Title: Newly secreted proteins from mouse prostate organoids with and without doxycycline-inducible ERG

Mouse prostate organoids, either wild type or carrying a doxycycline-inducible ERG expression construct, were grown with or without doxycycline. Newly made proteins were labelled with azidohomoalanine, a methionine analogue, and captured from the conditioned medium by click chemistry, which enriches the secretome. ERG is an ETS-family transcription factor that is overexpressed in about half of human prostate cancers through TMPRSS2–ERG gene fusions. Treating wild-type organoids with doxycycline separates effects of the drug from those of ERG induction.

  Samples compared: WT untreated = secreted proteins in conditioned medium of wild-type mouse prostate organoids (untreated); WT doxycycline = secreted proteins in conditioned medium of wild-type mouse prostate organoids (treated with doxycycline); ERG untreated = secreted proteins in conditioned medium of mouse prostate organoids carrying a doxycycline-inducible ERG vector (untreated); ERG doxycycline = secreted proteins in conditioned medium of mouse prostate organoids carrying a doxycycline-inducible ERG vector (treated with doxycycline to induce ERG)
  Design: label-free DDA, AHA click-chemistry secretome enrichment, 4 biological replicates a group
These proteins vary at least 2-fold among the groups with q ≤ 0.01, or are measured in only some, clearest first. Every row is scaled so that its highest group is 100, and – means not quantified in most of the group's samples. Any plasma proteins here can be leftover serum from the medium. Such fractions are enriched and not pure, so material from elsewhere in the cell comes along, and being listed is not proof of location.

  Spink5, Serine peptidase inhibitor, Kazal type 5 — WT untreated = 2, WT doxycycline = 2, ERG untreated = <1, ERG doxycycline = 100
  Lcn2, Neutrophil gelatinase-associated lipocalin — WT untreated = <1, WT doxycycline = 1, ERG untreated = 1, ERG doxycycline = 100
  Papln, Papilin — WT untreated = 65, WT doxycycline = 100, ERG untreated = 46, ERG doxycycline = 5
  Tcn2, Transcobalamin-2 — WT untreated = 20, WT doxycycline = 17, ERG untreated = 16, ERG doxycycline = 100
  Stc2, Stanniocalcin-2 — WT untreated = 7, WT doxycycline = 9, ERG untreated = 13, ERG doxycycline = 100
  Wfdc18, WAP four-disulfide core domain protein 18 — WT untreated = 9, WT doxycycline = 8, ERG untreated = 14, ERG doxycycline = 100
  Sema7a, Semaphorin-7A — WT untreated = 11, WT doxycycline = 10, ERG untreated = 10, ERG doxycycline = 100
  Pdia3, Protein disulfide-isomerase A3 — WT untreated = 13, WT doxycycline = 16, ERG untreated = 100, ERG doxycycline = 82
  Hspa5, Endoplasmic reticulum chaperone BiP — WT untreated = 11, WT doxycycline = 13, ERG untreated = 100, ERG doxycycline = 69
  Npnt, Nephronectin — WT untreated = 18, WT doxycycline = 17, ERG untreated = 25, ERG doxycycline = 100
  Gdf15, Growth/differentiation factor 15 — WT untreated = 19, WT doxycycline = 24, ERG untreated = 32, ERG doxycycline = 100
  Pdia4, Protein disulfide-isomerase A4 — WT untreated = 19, WT doxycycline = 20, ERG untreated = 100, ERG doxycycline = 45
  Ltbp1, Latent-transforming growth factor beta-binding protein 1 — WT untreated = 100, WT doxycycline = 88, ERG untreated = 65, ERG doxycycline = 14
  Pcolce, Procollagen C-endopeptidase enhancer 1 — WT untreated = 89, WT doxycycline = 100, ERG untreated = 57, ERG doxycycline = 20
  Psapl1, Proactivator polypeptide-like 1 — WT untreated = 100, WT doxycycline = 83, ERG untreated = 58, ERG doxycycline = 34
  Pglyrp1, Peptidoglycan recognition protein 1 — WT untreated = 42, WT doxycycline = 28, ERG untreated = 25, ERG doxycycline = 100
  Igfbp7, Insulin-like growth factor-binding protein 7 — WT untreated = 100, WT doxycycline = 96, ERG untreated = 74, ERG doxycycline = 28
  Plod2, Procollagen-lysine,2-oxoglutarate 5-dioxygenase 2 — WT untreated = 38, WT doxycycline = 37, ERG untreated = 100, ERG doxycycline = 99
  Mmp14, Matrix metalloproteinase-14 — WT untreated = 71, WT doxycycline = 75, ERG untreated = 100, ERG doxycycline = 38
  Fat1, FAT atypical cadherin 1 — WT untreated = 35, WT doxycycline = 36, ERG untreated = 100, ERG doxycycline = 54
  Cpe, Carboxypeptidase E — WT untreated = 100, WT doxycycline = 98, ERG untreated = 97, ERG doxycycline = 47
  Plaur, Urokinase plasminogen activator surface receptor — WT untreated = 52, WT doxycycline = 48, ERG untreated = 46, ERG doxycycline = 100

Spink5, Lcn2, Tcn2, Stc2, Wfdc18, Sema7a and Gdf15 peak only when ERG is induced, with wild-type organoids on doxycycline close to untreated ones. Extracellular matrix and growth-factor regulators such as Ltbp1, Pcolce, Papln and Igfbp7 are lowest after ERG induction. The ER chaperones Hspa5, Pdia3 and Pdia4 are highest in the uninduced ERG line, which points to some difference between the organoid lines, or some intracellular release, that is independent of doxycycline.